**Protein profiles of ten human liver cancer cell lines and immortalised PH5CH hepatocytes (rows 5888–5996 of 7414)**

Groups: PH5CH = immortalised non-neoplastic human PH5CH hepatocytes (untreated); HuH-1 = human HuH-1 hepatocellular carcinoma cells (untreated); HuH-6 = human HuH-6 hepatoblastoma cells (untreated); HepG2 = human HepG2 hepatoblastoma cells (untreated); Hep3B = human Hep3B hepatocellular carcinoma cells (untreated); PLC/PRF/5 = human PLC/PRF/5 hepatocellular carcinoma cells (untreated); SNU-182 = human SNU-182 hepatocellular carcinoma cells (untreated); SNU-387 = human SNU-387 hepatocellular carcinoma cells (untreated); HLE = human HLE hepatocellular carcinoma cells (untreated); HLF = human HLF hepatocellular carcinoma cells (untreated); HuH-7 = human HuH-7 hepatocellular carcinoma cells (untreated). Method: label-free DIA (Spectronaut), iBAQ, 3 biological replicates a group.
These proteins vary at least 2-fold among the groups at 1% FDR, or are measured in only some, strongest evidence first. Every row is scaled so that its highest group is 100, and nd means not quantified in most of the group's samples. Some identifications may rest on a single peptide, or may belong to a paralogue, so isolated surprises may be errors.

| gene | protein | PH5CH | HuH-1 | HuH-6 | HepG2 | Hep3B | PLC/PRF/5 | SNU-182 | SNU-387 | HLE | HLF | HuH-7 |
| --- | --- | --- | --- | --- | --- | --- | --- | --- | --- | --- | --- | --- |
| ATP2A2 | Sarcoplasmic/endoplasmic reticulum calcium ATPase 2 | 46 | 64 | 44 | 46 | 49 | 100 | 63 | 46 | 49 | 53 | 62 |
| EXPH5 | Exophilin-5 | 19 | 24 | 28 | 22 | 100 | 25 | 44 | 30 | 25 | 11 | 82 |
| TAF9B | Transcription initiation factor TFIID subunit 9B | 91 | 58 | 40 | 39 | 27 | 43 | 50 | 24 | 74 | 100 | 18 |
| MRPL24 | Large ribosomal subunit protein uL24m | 50 | 100 | 69 | 88 | 46 | 56 | 47 | 47 | 57 | 57 | 53 |
| TSPYL4 | Testis-specific Y-encoded-like protein 4 | 25 | 14 | 16 | 35 | 11 | 35 | 42 | 21 | 100 | 84 | 23 |
| RNASE10 | Inactive ribonuclease-like protein 10 | nd | 93 | 46 | nd | nd | nd | 29 | nd | 100 | 42 | nd |
| TBK1 | Serine/threonine-protein kinase TBK1 | 64 | 100 | 43 | 48 | 51 | 87 | 53 | 84 | 86 | 73 | 64 |
| STAMBP | STAM-binding protein | 44 | 83 | 66 | 76 | 75 | 86 | 100 | 64 | 63 | 72 | 50 |
| SSNA1 | Microtubule nucleation factor SSNA1 | 81 | 27 | 87 | 16 | 64 | 48 | 29 | 41 | 91 | 52 | 100 |
| CPSF3 | Cleavage and polyadenylation specificity factor subunit 3 | 83 | 52 | 47 | 73 | 74 | 60 | 82 | 72 | 95 | 100 | 58 |
| TMED2 | Transmembrane emp24 domain-containing protein 2 | 30 | 28 | 68 | 100 | 45 | 98 | 82 | 34 | 23 | 50 | 48 |
| ENO3 | Beta-enolase | 12 | 20 | 55 | 52 | 100 | 22 | 17 | 34 | 49 | 36 | 12 |
| DHPS | Deoxyhypusine synthase | 95 | 72 | 43 | 47 | 100 | 66 | 70 | 51 | 89 | 69 | 95 |
| VAT1L | Synaptic vesicle membrane protein VAT-1 homolog-like | nd | nd | nd | nd | nd | 100 | 18 | nd | nd | nd | nd |
| PARK7 | Parkinson disease protein 7 | 45 | 68 | 60 | 47 | 48 | 92 | 80 | 100 | 77 | 61 | 55 |
| MRPL11 | Large ribosomal subunit protein uL11m | 55 | 73 | 42 | 72 | 99 | 47 | 43 | 100 | 65 | 55 | 79 |
| INTS9 | Integrator complex subunit 9 | 74 | 21 | 39 | 74 | 58 | 43 | 20 | 30 | 100 | 53 | 50 |
| RPA1 | Replication protein A 70 kDa DNA-binding subunit | 83 | 74 | 48 | 48 | 54 | 58 | 47 | 60 | 83 | 100 | 75 |
| SEC11A | Signal peptidase complex catalytic subunit SEC11A | 38 | 51 | 72 | 68 | 54 | 100 | 33 | 66 | 51 | 58 | 61 |
| IL13RA2 | Interleukin-13 receptor subunit alpha-2 | nd | nd | nd | nd | nd | nd | nd | 100 | 13 | nd | nd |
| POLR3F | DNA-directed RNA polymerase III subunit RPC6 | 62 | 36 | 48 | 72 | 35 | 33 | 61 | 35 | 100 | 67 | 41 |
| MT-ND2 | NADH-ubiquinone oxidoreductase chain 2 | 16 | 51 | 48 | 100 | 18 | 49 | 47 | 26 | 28 | 34 | 37 |
| GRM5 | Metabotropic glutamate receptor 5 | nd | nd | nd | nd | nd | 100 | 13 | nd | nd | 14 | nd |
| SEC61B | Protein transport protein Sec61 subunit beta | 49 | 42 | 77 | 69 | 56 | 100 | 73 | 42 | 30 | 44 | 91 |
| KANSL1 | KAT8 regulatory NSL complex subunit 1 | 72 | 78 | 64 | 77 | 100 | 33 | 23 | 54 | 41 | 59 | 57 |
| ITCH | E3 ubiquitin-protein ligase Itchy homolog | 74 | 100 | 76 | 71 | 40 | 70 | 49 | 48 | 77 | 99 | 83 |
| DNAJC13 | DnaJ homolog subfamily C member 13 | 95 | 79 | 69 | 45 | 54 | 72 | 60 | 91 | 66 | 79 | 100 |
| SNAP23 | Synaptosomal-associated protein 23 | 100 | 46 | 34 | 48 | 90 | 41 | 62 | 78 | 46 | 30 | 61 |
| GADD45GIP1 | Large ribosomal subunit protein mL64 | 56 | 71 | 62 | 100 | 52 | 43 | 43 | 48 | 77 | 69 | 48 |
| SMARCD2 | SWI/SNF-related matrix-associated actin-dependent regulator of chromatin subfamily D member 2 | 59 | 100 | 54 | 100 | 82 | 59 | 48 | 66 | 64 | 75 | 57 |
| SRP54 | Signal recognition particle subunit SRP54 | 52 | 80 | 74 | 100 | 48 | 81 | 69 | 71 | 62 | 66 | 59 |
| IGBP1 | Immunoglobulin-binding protein 1 | 63 | 72 | 47 | 34 | 41 | 73 | 62 | 100 | 71 | 50 | 36 |
| ARFGAP1 | ADP-ribosylation factor GTPase-activating protein 1 | 43 | 46 | 76 | 61 | 36 | 47 | 100 | 82 | 56 | 30 | 55 |
| SNRPC | U1 small nuclear ribonucleoprotein C | 75 | 97 | 78 | 100 | 91 | 88 | 69 | 35 | 80 | 95 | 80 |
| CD200 | OX-2 membrane glycoprotein | 25 | nd | nd | nd | nd | nd | 100 | 71 | nd | nd | nd |
| MEN1 | Menin | 56 | 74 | 39 | 72 | 71 | 84 | 41 | 40 | 100 | 88 | 64 |
| WNK4 | Serine/threonine-protein kinase WNK4 | 100 | nd | nd | 73 | 13 | 14 | 32 | nd | nd | nd | 54 |
| CNOT10 | CCR4-NOT transcription complex subunit 10 | 50 | 100 | 66 | 71 | 57 | 61 | 40 | 38 | 55 | 58 | 64 |
| PDZD8 | PDZ domain-containing protein 8 | 41 | 44 | 49 | 38 | 100 | 64 | 50 | 81 | 82 | 80 | 38 |
| CPN2 | Carboxypeptidase N subunit 2 | nd | nd | 100 | 62 | nd | nd | 21 | nd | nd | nd | 22 |
| TXLNA | Alpha-taxilin | 74 | 81 | 96 | 74 | 44 | 62 | 73 | 92 | 100 | 97 | 87 |
| SP1 | Transcription factor Sp1 | 86 | 96 | 79 | 61 | 43 | 62 | 35 | 83 | 100 | 96 | 73 |
| PRODH2 | Hydroxyproline dehydrogenase | nd | 46 | nd | 71 | nd | 100 | nd | nd | nd | nd | nd |
| PI4K2B | Phosphatidylinositol 4-kinase type 2-beta | 26 | 23 | 62 | 85 | 70 | 44 | 57 | 43 | 79 | 100 | 98 |
| WDR7 | WD repeat-containing protein 7 | 44 | 23 | nd | 8 | 13 | 89 | 78 | 69 | 100 | 90 | nd |
| HSD11B2 | 11-beta-hydroxysteroid dehydrogenase type 2 | nd | nd | nd | 14 | 100 | nd | nd | nd | nd | nd | 62 |
| MED14 | Mediator of RNA polymerase II transcription subunit 14 | 100 | 58 | 47 | 42 | 48 | 43 | 61 | 39 | 54 | 58 | 60 |
| RBM15 | RNA-binding protein 15 | 68 | 69 | 99 | 80 | 100 | 59 | 72 | 45 | 60 | 58 | 68 |
| RAB30 | Ras-related protein Rab-30 | 12 | 100 | 29 | 42 | 24 | 75 | 83 | 20 | 82 | 71 | 56 |
| BTBD10 | BTB/POZ domain-containing protein 10 | 30 | 14 | 45 | nd | 17 | 16 | 48 | 36 | 100 | 62 | nd |
| TERF2 | Telomeric repeat-binding factor 2 | 45 | 100 | 50 | 54 | 29 | 43 | 35 | 60 | 28 | 60 | 87 |
| ZNF622 | Cytoplasmic 60S subunit biogenesis factor ZNF622 | 65 | 71 | 100 | 79 | 80 | 65 | 70 | 84 | 47 | 55 | 42 |
| ERBB3 | Receptor tyrosine-protein kinase erbB-3 | 32 | 31 | 32 | 57 | 60 | 100 | nd | nd | 29 | 16 | 33 |
| RAD9A | Cell cycle checkpoint control protein RAD9A | 22 | 49 | 38 | 35 | 93 | 41 | 35 | 67 | 36 | 32 | 100 |
| OSBPL9 | Oxysterol-binding protein-related protein 9 | 64 | 100 | 90 | 70 | 66 | 49 | 82 | 98 | 90 | 89 | 59 |
| FBXL18 | F-box/LRR-repeat protein 18 | 87 | 57 | 98 | 26 | 100 | 57 | 77 | 50 | 36 | 90 | 26 |
| TTC13 | Tetratricopeptide repeat protein 13 | 57 | 21 | 88 | 50 | 76 | 100 | 72 | 65 | 55 | 54 | 61 |
| BTD | Biotinidase | 38 | nd | nd | nd | 39 | 22 | nd | 100 | 23 | 39 | 13 |
| VAT1 | Synaptic vesicle membrane protein VAT-1 homolog | 69 | 54 | 74 | 97 | 85 | 97 | 48 | 99 | 100 | 87 | 49 |
| DNAJA2 | DnaJ homolog subfamily A member 2 | 43 | 100 | 52 | 74 | 29 | 63 | 54 | 33 | 79 | 66 | 44 |
| TXNDC12 | Thioredoxin domain-containing protein 12 | 58 | 36 | 52 | 63 | 69 | 49 | 85 | 100 | 68 | 52 | 65 |
| DCTN4 | Dynactin subunit 4 | 57 | 58 | 50 | 35 | 45 | 49 | 55 | 100 | 84 | 63 | 48 |
| ADAM10 | Disintegrin and metalloproteinase domain-containing protein 10 | 81 | 56 | 61 | 71 | 79 | 100 | 58 | 85 | 40 | 51 | 58 |
| MTHFD1 | C-1-tetrahydrofolate synthase, cytoplasmic | 100 | 67 | 48 | 79 | 56 | 76 | 37 | 63 | 91 | 55 | 45 |
| VPS41 | Vacuolar protein sorting-associated protein 41 homolog | 52 | 37 | 44 | 17 | 61 | 53 | 100 | 19 | 38 | 49 | 31 |
| SGO2 | Shugoshin 2 | 78 | 30 | 98 | 25 | 88 | 51 | 19 | 87 | 93 | 100 | 66 |
| SMC5 | Structural maintenance of chromosomes protein 5 | 80 | 47 | 100 | 92 | 70 | 26 | 42 | 39 | 81 | 69 | 72 |
| PPP2R5B | Serine/threonine-protein phosphatase 2A 56 kDa regulatory subunit beta isoform | 58 | 32 | 55 | 30 | 100 | 60 | 70 | 78 | 84 | 84 | 45 |
| CDCA7 | Cell division cycle-associated protein 7 | 98 | 100 | 67 | 80 | 46 | nd | nd | 18 | 53 | 78 | 77 |
| SETD3 | Actin-histidine N-methyltransferase | 47 | 70 | 75 | 65 | 47 | 100 | 95 | 49 | 49 | 51 | 51 |
| PIGS | GPI-anchor transamidase component PIGS | 41 | 29 | 36 | 58 | 52 | 100 | 65 | 66 | 46 | 70 | 48 |
| SLC25A16 | Solute carrier family 25 member 16 | 32 | 82 | 100 | 14 | 9 | 18 | 33 | 9 | 77 | 51 | 38 |
| TUBGCP3 | Gamma-tubulin complex component 3 | 57 | 24 | 34 | 36 | 43 | 44 | 54 | 100 | 15 | 44 | 41 |
| GPN1 | GPN-loop GTPase 1 | 65 | 65 | 68 | 45 | 56 | 46 | 76 | 64 | 96 | 100 | 47 |
| EXOC1 | Exocyst complex component 1 | 76 | 55 | 41 | 57 | 95 | 90 | 100 | 94 | 79 | 78 | 46 |
| PNN | Pinin | 100 | 75 | 75 | 99 | 96 | 64 | 79 | 67 | 50 | 53 | 81 |
| ATP5IF1 | ATPase inhibitor, mitochondrial | 44 | 36 | 82 | 28 | 23 | 67 | 57 | 73 | 39 | 31 | 100 |
| ARHGAP19 | Rho GTPase-activating protein 19 | 100 | 28 | 47 | nd | 37 | 31 | nd | nd | 43 | 71 | 63 |
| AMMECR1L | AMMECR1-like protein | 74 | nd | 54 | 36 | 51 | nd | 100 | 24 | 20 | 22 | 50 |
| SELENOT | Thioredoxin reductase-like selenoprotein T | 70 | 15 | 69 | 38 | 52 | 42 | 72 | 100 | 24 | 12 | 51 |
| RPP30 | Ribonuclease P protein subunit p30 | 63 | 100 | 75 | 64 | 46 | 55 | 51 | 32 | 62 | 49 | 34 |
| BAK1 | Bcl-2 homologous antagonist/killer | 100 | 31 | 39 | 23 | 40 | 30 | 70 | 83 | 39 | 13 | 20 |
| VEZF1 | Vascular endothelial zinc finger 1 | 83 | 29 | 48 | 56 | 32 | nd | 42 | 100 | 61 | 45 | 39 |
| PCGF5 | Polycomb group RING finger protein 5 | 100 | nd | nd | 82 | 25 | nd | 90 | 73 | 37 | 71 | nd |
| RBM42 | RNA-binding protein 42 | 52 | 100 | 42 | 56 | 75 | 64 | 61 | 37 | 69 | 61 | 68 |
| ATG16L1 | Autophagy-related protein 16-1 | 29 | 44 | 71 | 38 | 50 | 40 | 100 | 20 | 24 | 21 | 62 |
| CDKN1B | Cyclin-dependent kinase inhibitor 1B | 51 | 18 | 33 | 100 | 22 | 60 | nd | 28 | 35 | 36 | 40 |
| MYO10 | Unconventional myosin-X | 60 | nd | 27 | nd | 15 | nd | 65 | nd | 37 | 100 | nd |
| KRAS | GTPase KRas | 56 | 40 | 63 | 51 | 60 | 45 | 60 | 100 | 62 | 55 | 75 |
| CIAO2B | Cytosolic iron-sulfur assembly component 2B | 66 | 28 | 17 | 26 | 58 | 29 | 48 | 69 | 100 | 30 | 51 |
| AGO3 | Protein argonaute-3 | 51 | 58 | 82 | 78 | 58 | 56 | 94 | 100 | 56 | 49 | 38 |
| PUS3 | tRNA pseudouridine(38/39) synthase | 37 | 87 | 100 | 54 | 61 | 82 | 44 | nd | 85 | 69 | 66 |
| KIF15 | Kinesin-like protein KIF15 | 77 | 69 | 93 | 27 | 31 | 65 | 56 | 12 | 60 | 100 | 85 |
| ZDHHC18 | Palmitoyltransferase ZDHHC18 | 34 | 23 | 60 | 40 | nd | nd | 35 | 46 | 100 | 96 | 48 |
| CDK5RAP2 | CDK5 regulatory subunit-associated protein 2 | 71 | 48 | 62 | 46 | 100 | 69 | 16 | 40 | 40 | 54 | 43 |
| FLT1 | Vascular endothelial growth factor receptor 1 | 54 | 46 | 22 | 22 | 33 | 75 | 33 | 100 | 76 | 61 | 16 |
| SPTLC1 | Serine palmitoyltransferase 1 | 60 | 75 | 73 | 62 | 67 | 54 | 74 | 100 | 89 | 69 | 42 |
| CLCN7 | H(+)/Cl(-) exchange transporter 7 | 90 | 66 | 52 | 85 | 59 | 100 | 96 | 73 | 76 | 84 | 43 |
| RGS12 | Regulator of G-protein signaling 12 | 74 | 14 | 59 | 80 | 67 | 25 | 35 | 30 | 39 | 56 | 100 |
| AP3M1 | AP-3 complex subunit mu-1 | 41 | 71 | 46 | 59 | 51 | 69 | 63 | 100 | 64 | 65 | 69 |
| CTDP1 | RNA polymerase II subunit A C-terminal domain phosphatase | 55 | 24 | 80 | 72 | 79 | 43 | 34 | 41 | 100 | 87 | 63 |
| FUNDC2 | FUN14 domain-containing protein 2 | 40 | 55 | 29 | 26 | 40 | 20 | 49 | 100 | 20 | 15 | 29 |
| GNB1 | Guanine nucleotide-binding protein G(I)/G(S)/G(T) subunit beta-1 | 38 | 31 | 41 | 36 | 61 | 29 | 37 | 100 | 53 | 46 | 32 |
| PSMB5 | Proteasome subunit beta type-5 | 61 | 83 | 77 | 74 | 85 | 95 | 100 | 46 | 73 | 75 | 84 |
| DIAPH1 | Protein diaphanous homolog 1 | 99 | 73 | 83 | 56 | 44 | 64 | 47 | 100 | 78 | 68 | 82 |
| ATP6V1E1 | V-type proton ATPase subunit E 1 | 66 | 30 | 56 | 62 | 59 | 69 | 44 | 69 | 72 | 47 | 100 |
| FAM3B | Protein FAM3B | nd | nd | 100 | 17 | nd | nd | nd | nd | nd | nd | nd |
| MMP15 | Matrix metalloproteinase-15 | 29 | 42 | 100 | 98 | 39 | 63 | 53 | nd | nd | nd | 88 |
| SYNGR2 | Synaptogyrin-2 | 34 | 19 | 23 | 46 | 41 | 100 | 27 | 19 | 35 | 21 | 22 |